Proteomes of cells from mouse calvaria, long bones, pelvis, vertebra, brain and dura in naive mice and after stroke or sham surgery (1 to 217 of 5666)

Cell suspensions were prepared from the calvaria (skull cap), femur, humerus, pelvis and vertebra, and from brain and dura mater, of PBS-perfused mice that were untreated, sham-operated, or subjected to middle cerebral artery occlusion (MCAo), a model of ischaemic stroke, three days before. Sham animals undergo the same surgery without occluding the artery. For stroke animals the brain sample was taken from the injured cortex. Calvaria marrow connects to the dura through skull–meninges channels, so the design asks how skull marrow differs from other bones and responds to brain injury.

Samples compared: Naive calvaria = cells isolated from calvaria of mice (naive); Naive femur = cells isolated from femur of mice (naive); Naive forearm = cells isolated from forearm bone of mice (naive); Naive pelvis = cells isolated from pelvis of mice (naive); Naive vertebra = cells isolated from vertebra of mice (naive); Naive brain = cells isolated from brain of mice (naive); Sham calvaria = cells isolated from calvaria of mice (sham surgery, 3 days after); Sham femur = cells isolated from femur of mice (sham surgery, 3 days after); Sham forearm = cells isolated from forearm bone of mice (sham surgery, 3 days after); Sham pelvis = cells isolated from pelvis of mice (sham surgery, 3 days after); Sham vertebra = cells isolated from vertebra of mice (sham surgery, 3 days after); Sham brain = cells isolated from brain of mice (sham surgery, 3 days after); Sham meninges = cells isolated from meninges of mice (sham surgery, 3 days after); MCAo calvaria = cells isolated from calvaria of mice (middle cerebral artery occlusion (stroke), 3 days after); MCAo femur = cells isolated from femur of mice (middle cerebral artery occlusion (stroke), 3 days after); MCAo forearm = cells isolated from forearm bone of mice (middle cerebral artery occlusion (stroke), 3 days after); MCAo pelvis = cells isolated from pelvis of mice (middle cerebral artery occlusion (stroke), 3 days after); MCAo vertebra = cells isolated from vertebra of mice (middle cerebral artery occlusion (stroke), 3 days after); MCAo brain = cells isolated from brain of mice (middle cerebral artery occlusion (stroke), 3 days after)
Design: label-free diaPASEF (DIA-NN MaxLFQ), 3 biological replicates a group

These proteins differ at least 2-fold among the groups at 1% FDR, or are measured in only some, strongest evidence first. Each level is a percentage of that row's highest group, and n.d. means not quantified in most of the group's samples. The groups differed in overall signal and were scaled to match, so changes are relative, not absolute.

symbol,Naive calvaria,Naive femur,Naive forearm,Naive pelvis,Naive vertebra,Naive brain,Sham calvaria,Sham femur,Sham forearm,Sham pelvis,Sham vertebra,Sham brain,Sham meninges,MCAo calvaria,MCAo femur,MCAo forearm,MCAo pelvis,MCAo vertebra,MCAo brain
Ngp,46,90,65,82,56,n.d.,62,97,88,100,78,n.d.,3,36,45,60,67,55,<1
Ltf,75,59,59,63,70,<1,100,99,91,87,97,<1,5,88,58,81,79,79,<1
Atp1b1,<1,<1,<1,<1,1,78,<1,<1,<1,<1,3,84,5,<1,<1,<1,<1,2,100
Basp1,<1,<1,<1,<1,<1,28,n.d.,<1,<1,<1,<1,66,<1,<1,<1,<1,<1,<1,100
S100a9,75,93,72,87,81,<1,48,60,72,76,71,n.d.,7,70,48,100,73,61,<1
Thy1,<1,<1,<1,<1,<1,62,<1,<1,1,<1,2,44,2,<1,<1,<1,<1,<1,100
Serpinb1a,42,65,53,56,44,1,56,97,100,89,69,1,6,69,40,81,61,57,1
Uchl1,3,2,2,2,3,56,n.d.,<1,<1,<1,4,32,6,n.d.,<1,<1,<1,3,100
Atp1a1,3,3,3,2,4,86,3,4,4,3,5,100,18,4,2,3,3,4,79
Hmgb2,52,77,66,95,66,1,58,100,66,72,73,1,7,43,56,63,58,57,2
Flna,42,61,61,58,50,2,60,88,100,87,73,3,26,52,42,70,69,56,2
Rac2,38,42,57,49,48,n.d.,46,100,83,66,61,<1,6,42,89,72,78,62,<1
Dpysl2,3,2,2,2,2,88,2,1,2,1,4,49,5,2,2,1,2,3,100
Atp1a3,1,<1,<1,<1,1,99,2,<1,<1,<1,5,97,6,2,1,1,<1,2,100
Itgb2,57,64,66,62,71,2,70,84,97,96,100,2,7,55,43,79,82,59,2
Lcp1,55,63,74,63,59,2,55,85,80,72,67,3,11,85,53,97,100,73,3
Cltb,1,2,2,2,2,26,n.d.,2,2,1,2,100,4,2,1,2,1,1,94
Arhgdib,67,72,74,70,75,1,94,71,86,75,100,2,10,68,39,81,92,60,1
Pacsin1,n.d.,<1,<1,<1,<1,46,n.d.,<1,<1,n.d.,1,48,2,n.d.,n.d.,<1,n.d.,<1,100
Ppp3ca,5,3,3,4,3,72,4,4,4,3,4,84,3,5,3,4,4,4,100
Gng2,2,3,3,3,3,46,3,3,3,3,4,60,2,2,<1,3,2,2,100
Gnb1,3,2,2,2,3,66,5,4,3,3,7,71,12,6,4,5,5,7,100
Ckb,3,2,2,2,4,87,3,1,1,2,4,91,13,3,<1,2,1,3,100
Serpinb1b/Serpinb1a,29,60,48,49,36,2,41,82,100,84,60,1,9,48,100,70,73,56,2
Septin5,4,3,3,2,3,82,5,3,4,4,5,53,5,4,5,4,4,4,100
Anxa1,54,55,59,55,62,<1,69,92,68,76,80,1,13,97,39,100,91,94,<1
Atp6v0a1,4,3,3,3,3,100,6,4,3,3,5,81,10,4,3,2,3,3,75
Ncf2,78,65,79,72,60,1,88,87,79,80,83,3,13,98,69,97,96,100,n.d.
Ncam1,4,2,2,2,3,51,7,3,3,3,5,76,10,4,2,3,3,3,100
Hcls1,27,70,55,62,41,2,44,78,100,71,61,3,4,37,47,55,48,40,2
Nsf,5,4,4,4,4,100,4,4,4,4,5,76,8,5,4,5,5,5,83
Pcna,66,94,94,86,72,n.d.,58,100,90,93,76,<1,8,53,80,98,91,56,2
Clic1,54,64,74,66,56,4,61,86,86,81,76,4,22,79,93,100,98,76,5
Cntn1,8,2,3,2,4,95,12,2,1,2,3,100,12,8,3,2,3,5,94
Tubb2a/Tubb2b,3,2,3,2,3,100,2,2,3,2,4,59,7,2,2,1,1,3,71
Rhob,2,2,2,2,2,46,1,3,3,3,4,76,2,n.d.,5,3,3,4,100
Stom,78,96,86,86,79,6,76,100,84,94,100,7,52,88,93,97,100,94,4
Rtn1,4,6,7,6,9,86,2,4,4,4,4,100,7,3,5,5,4,5,80
Vamp3/Vamp2,1,2,1,1,1,44,1,1,2,1,1,6,2,<1,<1,1,1,1,100
Ptma,18,42,38,31,23,<1,29,77,100,69,61,5,22,20,24,28,20,11,2
Map1lc3a/Map1lc3b,4,7,7,7,6,76,2,7,4,5,4,55,9,3,5,5,6,5,100
Ckm,2,5,10,26,69,n.d.,3,9,16,32,83,<1,1,3,9,16,24,100,<1
Ap2m1,9,5,8,7,7,100,8,5,5,5,7,71,12,8,5,6,6,8,47
Tagln2,51,51,62,62,54,4,65,92,100,86,64,4,23,70,50,68,67,47,4
Glul,2,3,2,2,3,59,4,2,2,2,8,63,9,5,2,4,3,5,100
Stk33,100,8,15,16,20,16,21,<1,1,<1,<1,n.d.,8,40,51,6,11,22,3
Col1a1,46,4,8,7,9,4,100,3,7,6,6,4,44,44,4,5,7,16,1
Sptan1,5,8,7,7,8,55,5,8,8,8,8,68,15,6,4,8,7,5,100
Nptn,2,4,3,3,4,56,3,4,4,4,6,54,7,3,3,3,3,4,100
Napg,3,6,6,5,5,55,5,5,4,5,5,52,4,3,6,5,5,4,100
Syn1,1,2,2,2,1,88,n.d.,3,2,2,2,75,3,4,2,<1,1,1,100
Ncl,36,76,66,67,56,3,35,100,84,78,63,5,17,53,36,83,59,52,7
Cep120,3,3,2,3,2,100,n.d.,2,2,3,2,79,n.d.,n.d.,4,3,3,1,n.d.
Col1a2,25,<1,3,1,3,1,100,<1,4,2,4,3,16,30,<1,2,1,9,<1
Rab27a,64,70,73,67,66,5,89,99,95,100,100,4,12,78,59,85,91,87,4
Creg1,49,100,71,89,74,3,38,38,61,74,56,3,16,47,49,72,75,61,5
Dpysl4,n.d.,n.d.,2,2,3,77,n.d.,<1,2,2,4,48,5,n.d.,n.d.,2,2,2,100
Ap2b1,9,7,8,6,7,100,6,5,5,5,7,48,8,8,8,7,8,8,62
Tln1,61,93,89,78,67,7,68,95,99,93,78,7,32,61,68,100,95,72,6
Slc2a1,6,3,3,3,15,100,5,3,3,4,18,82,30,7,3,5,5,13,58
Got1,5,4,6,6,11,100,6,5,7,8,14,71,8,7,7,5,6,14,69
Uggt2,4,4,4,4,4,43,4,5,4,3,3,32,7,7,4,3,3,3,100
Atp1a2,2,4,1,2,6,82,n.d.,n.d.,1,1,13,100,14,4,5,2,2,9,87
Dhfr,62,81,100,93,77,8,43,99,78,78,59,14,n.d.,43,61,69,77,67,5
H1-5,43,60,52,75,42,2,16,100,93,79,62,4,14,44,73,58,56,59,4
Hk1,8,6,6,6,9,100,8,6,6,7,10,65,14,8,8,8,8,9,85
Mpz,<1,n.d.,<1,1,82,n.d.,<1,n.d.,<1,2,100,n.d.,6,n.d.,n.d.,<1,<1,55,n.d.
Stxbp1,1,<1,<1,n.d.,1,100,n.d.,n.d.,<1,<1,3,70,5,2,2,n.d.,n.d.,1,83
S100a4,39,72,87,66,73,3,50,48,64,98,100,3,30,59,44,75,80,60,6
Sun2,66,78,81,86,74,6,78,93,100,90,89,3,38,74,38,94,97,80,5
Ptbp2,33,77,57,54,46,10,21,93,52,56,43,n.d.,16,41,100,67,69,64,3
Cisd1,7,4,4,5,19,68,8,5,7,6,23,69,18,4,5,6,4,17,100
Ostf1,68,95,95,94,82,5,62,92,97,100,93,13,16,59,74,77,81,61,8
Ndufa4,8,8,8,12,44,63,6,8,8,11,30,100,14,8,4,12,9,31,80
Anxa2,30,23,28,24,44,3,35,33,27,31,50,5,100,44,12,43,30,48,3
Abcb9,14,36,32,22,26,2,100,32,38,29,26,3,34,34,20,30,20,27,3
Ywhag,6,6,6,6,6,57,7,10,9,7,11,98,6,10,3,10,9,9,100
Psmb10,63,59,75,64,56,3,59,65,61,56,63,n.d.,31,77,100,82,97,69,6
Slc25a4,6,3,6,7,100,96,4,3,7,15,70,77,31,6,4,11,8,80,64
Ppp3r1,2,4,2,3,2,33,1,4,3,2,2,37,2,3,2,3,2,1,100
Slc25a22,4,2,2,3,5,100,n.d.,1,2,2,6,42,10,4,n.d.,1,2,4,58
Rilp,n.d.,4,3,3,4,38,2,5,2,2,2,56,7,n.d.,3,4,3,2,100
Atp6v1a,9,8,10,9,10,86,9,11,10,10,12,63,8,10,10,11,11,11,100
Itgam,81,84,78,84,92,4,96,96,91,97,97,7,11,84,57,92,100,87,6
Ap2a1,8,6,7,6,7,100,7,7,7,7,7,57,10,8,10,7,7,7,64
Chil3,52,62,67,60,54,<1,64,70,80,92,100,n.d.,3,73,72,84,76,82,<1
Arpc1b,79,45,59,54,52,4,100,62,63,55,55,3,34,72,49,53,63,66,3
Alcam,6,4,3,4,5,54,10,4,6,4,7,62,40,7,3,3,4,5,100
Ldhb,7,4,5,6,14,100,10,5,4,5,13,68,12,8,5,5,6,16,93
Rab3a,5,4,4,4,4,23,3,2,2,3,3,67,4,5,3,3,3,3,100
Lcn2,59,46,51,50,57,n.d.,72,77,91,93,100,n.d.,2,51,86,55,57,48,<1
Dnajc5,2,4,3,4,3,43,2,3,5,4,5,25,4,1,1,2,2,2,100
Sfxn3,11,7,8,8,15,100,9,6,7,8,16,74,38,10,5,7,7,15,61
Arhgap45,68,77,81,87,68,n.d.,78,89,86,80,77,3,18,83,52,100,87,78,n.d.
Hnrnpab,42,87,85,78,60,3,32,54,71,68,52,5,13,38,100,66,70,52,8
Hbb-bs,71,81,55,64,52,<1,52,36,40,34,30,2,52,100,65,66,40,31,5
Atp6v0d1,9,5,6,5,7,100,9,8,6,6,9,62,12,10,4,9,10,10,87
Sptbn1,8,10,10,10,11,66,8,11,11,11,12,60,23,9,6,11,11,9,100
Cep152,n.d.,1,<1,1,1,72,n.d.,1,1,1,2,74,n.d.,n.d.,n.d.,1,n.d.,n.d.,100
Rnaset2a/Rnaset2b,28,57,47,51,51,n.d.,54,72,100,97,77,n.d.,21,34,80,61,64,61,3
Cadm1,7,2,2,3,4,52,9,2,2,3,4,54,12,10,n.d.,2,2,3,100
Necap1,5,3,4,3,4,84,n.d.,3,2,2,5,78,n.d.,2,4,3,2,3,100
Gpm6a,n.d.,n.d.,n.d.,n.d.,n.d.,71,n.d.,n.d.,n.d.,n.d.,2,87,2,1,n.d.,<1,n.d.,<1,100
Ap1b1/Ap2b1,13,10,12,10,11,100,12,10,8,8,10,45,13,13,14,10,12,13,93
Hmgn2,5,3,14,8,4,n.d.,16,55,100,73,60,1,3,7,11,5,3,10,1
Atp1b2,n.d.,2,1,2,3,78,n.d.,2,2,2,8,94,17,3,2,1,<1,5,100
H2-L,63,84,78,79,80,4,55,82,90,100,73,7,32,69,29,81,93,65,5
Fabp5,18,35,33,29,28,55,10,22,24,23,25,44,3,11,16,21,21,14,100
Hmbs,54,100,93,93,69,n.d.,48,95,69,65,56,n.d.,9,32,53,79,60,48,3
Ca1,45,100,63,90,59,n.d.,40,62,63,55,41,n.d.,16,64,68,83,59,38,<1
Uqcrb,4,10,9,10,35,38,5,8,10,12,22,54,8,4,4,7,6,15,100
Sirpa,3,5,4,4,4,38,5,7,7,7,6,48,3,4,3,5,5,3,100
Atp6v1f,6,7,7,6,6,42,5,8,7,6,7,51,7,5,5,6,6,5,100
Hnrnpd,39,76,75,71,56,5,42,93,94,100,64,8,21,54,68,80,72,64,13
Prnp,n.d.,2,2,2,3,27,n.d.,4,4,3,7,71,10,n.d.,4,3,3,4,100
Camk2a,<1,n.d.,n.d.,n.d.,2,100,n.d.,n.d.,n.d.,n.d.,1,66,1,<1,n.d.,<1,n.d.,1,75
Hmgb1,37,67,69,53,41,3,44,91,100,70,73,7,15,26,53,42,42,40,8
Dpp6,n.d.,n.d.,n.d.,n.d.,<1,8,4,n.d.,n.d.,n.d.,<1,7,n.d.,100,16,6,14,21,8
Ndufb6,11,12,13,15,44,61,12,11,15,22,54,100,29,12,5,12,11,38,70
Cnp,9,7,7,6,11,94,6,3,4,3,38,83,12,6,5,4,4,14,100
Myh9,37,65,57,60,54,6,52,100,100,82,78,8,31,49,27,74,64,52,8
Vim,37,74,66,66,64,3,59,100,95,95,90,5,54,60,25,68,70,60,8
Atp6v1b2,10,11,11,9,12,100,11,12,12,13,13,90,11,13,6,13,11,12,100
Got2,11,9,11,14,51,100,15,13,13,19,48,73,30,14,10,14,16,41,74
Msn,66,72,74,76,60,8,93,90,85,77,81,11,32,100,54,90,86,83,9
Ddx39a/Ddx39b,100,86,88,88,73,11,95,77,82,72,63,14,47,86,67,65,80,82,8
Sh3glb2,5,7,6,6,6,74,n.d.,6,5,5,6,51,10,n.d.,5,5,6,5,100
Gdi1,13,9,9,8,8,100,10,10,9,8,9,73,22,11,4,7,8,8,83
Atp6v1d,12,10,10,9,12,100,8,8,11,10,11,53,11,9,3,9,9,9,94
Uqcrh,3,6,5,7,15,23,4,10,12,13,22,100,8,3,2,5,4,10,44
Arl6ip5,22,14,17,14,28,100,17,14,17,16,22,91,45,16,5,11,15,23,60
Epb41l3,n.d.,5,4,3,4,53,n.d.,3,5,4,7,75,8,n.d.,5,3,5,5,100
Ndufs8,7,10,10,12,34,39,3,8,10,13,29,50,12,8,13,13,9,31,100
Atp2b4,9,8,8,9,13,100,n.d.,7,7,9,8,91,14,7,6,6,5,7,71
Ak4,n.d.,5,8,5,9,75,n.d.,6,7,6,11,61,17,n.d.,11,4,6,9,100
Cox6b1,4,6,8,8,18,25,10,13,18,20,40,83,12,10,8,14,12,31,100
Pea15,3,4,5,4,5,48,n.d.,2,4,4,7,95,15,5,4,4,4,5,100
Ndrg2,n.d.,4,7,6,16,82,7,4,7,7,18,95,27,n.d.,n.d.,9,6,15,100
Ndufb10,7,10,10,12,37,42,6,10,9,15,31,67,15,9,3,15,12,26,100
Ndufs3,17,13,16,18,68,83,14,12,14,22,50,75,31,17,5,16,18,52,100
Cask,8,6,6,n.d.,7,100,n.d.,3,5,6,8,62,27,n.d.,10,2,5,7,85
Bin1,4,6,6,6,7,39,6,4,6,6,8,65,4,4,4,4,4,6,100
Cd63,14,52,39,33,33,3,19,100,73,59,54,3,20,24,65,36,52,35,6
Aco2,13,14,18,22,85,96,14,18,21,34,81,100,35,13,6,20,16,58,94
Rtn3,12,10,11,10,13,100,7,8,8,8,14,89,17,8,9,9,11,12,95
Sfn,9,11,10,12,12,56,4,11,9,9,11,61,5,16,11,22,16,12,100
Septin7,7,13,10,11,9,80,11,14,14,13,14,100,18,11,6,12,10,7,77
Pglyrp1,58,47,67,61,65,n.d.,75,75,65,91,78,n.d.,2,100,96,97,94,74,n.d.
Ctsz,51,74,69,75,64,6,91,93,88,87,100,8,89,76,52,98,84,65,5
Cd177,45,56,51,48,58,n.d.,53,94,96,100,90,n.d.,3,58,59,74,77,59,n.d.
Slc3a2,9,14,11,12,12,71,7,13,9,10,12,71,14,8,8,10,10,8,100
Tut4,100,7,7,12,17,20,8,<1,1,<1,1,n.d.,5,24,2,3,5,5,1
Tpm2,3,3,16,15,100,1,3,4,20,16,88,2,3,11,<1,18,9,88,2
Mcpt4,n.d.,n.d.,3,3,8,n.d.,n.d.,n.d.,2,3,7,n.d.,100,2,n.d.,2,2,8,n.d.
Srsf2,32,85,75,77,63,3,31,100,89,77,66,11,21,43,31,51,36,48,12
Prkcb,13,8,10,9,10,100,11,10,10,8,10,55,11,11,7,9,8,9,47
Hbb-b1,50,92,62,84,55,2,50,66,85,71,49,1,58,55,100,46,56,35,3
Acot13,8,10,11,14,59,100,n.d.,8,7,10,31,38,16,5,7,12,14,39,75
Camk2g,5,6,8,9,13,100,5,7,9,10,15,73,11,6,7,9,10,19,80
Nras/Kras/Hras,10,8,11,10,12,78,4,11,7,6,7,61,8,8,20,11,11,12,100
Serbp1,15,33,27,29,20,3,32,76,100,65,67,14,13,19,34,46,23,21,10
Cox7a1,2,3,8,11,100,3,4,3,11,19,91,2,4,2,4,8,6,75,2
Septin11,14,11,8,12,15,63,18,10,9,8,13,100,23,13,8,11,9,10,82
Ndufa5,7,9,11,12,48,64,12,8,9,11,44,56,19,10,7,13,14,48,100
Synj1,9,6,6,7,6,100,n.d.,7,6,6,7,81,9,9,8,7,6,8,60
Atp6v1h,11,10,11,9,13,100,10,11,12,11,13,80,14,15,20,12,12,14,72
Ahnak,40,54,53,55,66,4,43,58,70,60,63,13,100,37,34,46,39,53,9
Ndufs5,5,6,7,7,30,40,6,7,11,13,35,36,18,4,6,9,8,27,100
Tuba3a/Tuba4a/Tuba8,14,11,14,13,12,95,14,21,24,19,21,86,10,16,15,15,16,14,100
Pak1,n.d.,5,5,6,4,56,n.d.,7,7,6,8,64,n.d.,7,n.d.,5,7,3,100
Syngr1,n.d.,n.d.,n.d.,n.d.,<1,90,n.d.,<1,n.d.,n.d.,<1,100,n.d.,n.d.,n.d.,<1,n.d.,n.d.,75
Cend1,n.d.,n.d.,n.d.,n.d.,<1,20,n.d.,n.d.,n.d.,n.d.,4,38,2,<1,n.d.,n.d.,n.d.,1,100
Dut,51,95,79,81,70,7,35,100,85,79,64,7,16,41,60,89,75,47,9
Tuba4a,9,11,12,12,11,83,9,19,14,14,12,88,6,17,4,14,12,11,100
Ulk2,n.d.,4,3,3,4,26,n.d.,8,8,7,8,90,8,6,4,8,3,3,100
Rap1gds1,7,7,8,7,8,64,8,7,8,7,9,45,13,7,7,11,10,8,100
Thbs1,91,38,42,36,37,14,100,37,26,30,27,10,79,85,43,43,37,45,3
Pygb,12,10,11,10,14,100,9,9,9,9,12,65,39,15,10,10,11,12,60
Cltc,14,10,12,10,11,100,9,10,9,9,12,50,15,12,7,12,13,12,46
Rtn4,8,10,12,12,22,88,10,8,10,10,20,95,25,7,12,9,9,21,100
Ndufs6,4,6,7,6,24,37,7,5,8,8,26,38,12,4,5,6,6,16,100
Kiaa0513,8,10,10,10,10,80,n.d.,12,14,12,13,68,n.d.,20,20,12,14,14,100
Cacna2d1,10,n.d.,4,4,12,60,10,3,3,3,8,62,14,11,5,3,4,13,100
Ahcyl2/Ahcyl1,14,8,8,10,7,100,11,7,6,6,14,68,28,8,4,7,8,11,57
Arid3b,16,n.d.,<1,<1,1,n.d.,100,n.d.,1,1,2,n.d.,14,8,n.d.,<1,2,4,n.d.
Tppp,n.d.,43,n.d.,1,n.d.,49,n.d.,n.d.,n.d.,n.d.,1,83,n.d.,3,n.d.,n.d.,n.d.,<1,100
Mrc1,20,20,18,16,20,5,15,13,11,14,16,5,100,21,17,15,15,16,12
Slc4a1,93,96,84,90,73,<1,70,75,70,75,76,6,39,100,76,65,85,56,<1
Plekho1,11,8,11,11,54,100,10,10,13,18,42,47,24,7,4,11,12,37,46
S100a10,12,10,12,9,28,3,24,18,25,27,51,8,100,23,10,12,20,25,n.d.
Idh3b,14,10,12,16,48,100,11,9,11,17,47,41,21,13,7,12,11,36,83
Ak1,3,4,9,20,47,52,4,6,11,23,53,66,7,2,11,12,15,65,100
Dlat,14,10,14,15,63,79,8,13,11,18,43,100,22,8,10,16,15,44,92
Cstf3,6,5,6,6,6,100,n.d.,6,6,6,4,12,13,7,4,5,4,5,61
Sepsecs,14,10,9,14,56,84,11,10,7,13,25,100,26,14,5,13,14,43,74
Khsrp,43,78,67,65,49,5,38,100,99,89,58,5,14,38,56,64,61,35,9
Gusb,88,67,76,73,80,n.d.,88,73,87,87,93,7,46,81,79,82,96,100,10
Slc25a12,12,10,12,14,69,100,8,10,11,14,39,61,32,14,10,14,13,47,62
Idh3a,8,10,11,14,47,76,7,11,10,16,37,69,15,15,6,15,16,36,100
S100a6,33,54,41,48,36,3,53,100,60,86,73,5,17,73,28,60,61,52,5
Snca,3,5,5,5,3,43,3,3,3,3,2,41,2,3,2,3,2,1,100
Rab15,16,10,11,11,11,100,15,6,6,6,6,20,14,14,4,5,6,6,10
Palm,3,6,5,6,5,48,3,7,5,6,5,66,5,4,3,5,5,3,100
Serpinh1,100,30,36,32,72,6,52,8,15,15,24,6,98,18,10,19,8,14,6
Uqcr11,12,10,14,20,52,57,18,20,18,39,100,89,41,11,4,8,8,32,57
Atp5pf,3,7,6,7,16,21,3,10,7,7,15,57,6,5,3,8,6,12,100
Cttn,4,7,6,5,5,39,7,4,5,3,5,88,10,8,4,5,2,2,100
Mocos,8,4,6,5,5,100,15,5,6,5,8,n.d.,24,2,10,5,6,7,47
Znf207,48,91,89,74,59,4,65,74,100,88,81,8,26,30,91,77,69,49,14
Il16,60,90,87,89,74,n.d.,54,100,87,86,69,5,n.d.,67,55,86,86,70,n.d.
Alb,36,30,35,48,70,3,61,33,46,60,94,4,46,76,46,54,58,100,6
Rbm39,59,100,86,81,70,15,41,72,74,83,75,22,38,55,88,77,84,76,7
Arpc1a,15,12,11,13,13,100,13,8,9,8,8,53,10,10,7,8,9,9,66
Rpl5,29,66,57,61,46,8,40,73,100,72,63,15,24,22,42,59,40,37,6
Ap2s1,7,6,6,7,6,100,6,3,4,4,4,24,8,10,4,4,6,5,34
Ndufs4,5,7,9,10,25,41,6,9,11,13,28,53,13,5,4,7,6,18,100
Cma1,n.d.,n.d.,1,n.d.,6,n.d.,n.d.,n.d.,3,3,8,n.d.,100,n.d.,n.d.,n.d.,1,7,n.d.

Neuronal and synaptic proteins such as Atp1a3, Thy1, Uchl1, Dpysl2, Ncam1 and creatine kinase B peak in the brain samples and are very low in bones. Neutrophil proteins (Ngp, lactotransferrin, S100a9, Serpinb1a) and leukocyte proteins (Itgb2, plastin-2, Rac2) are broadly high across all bone groups and low in brain and dura. The dura samples gave the fewest proteins.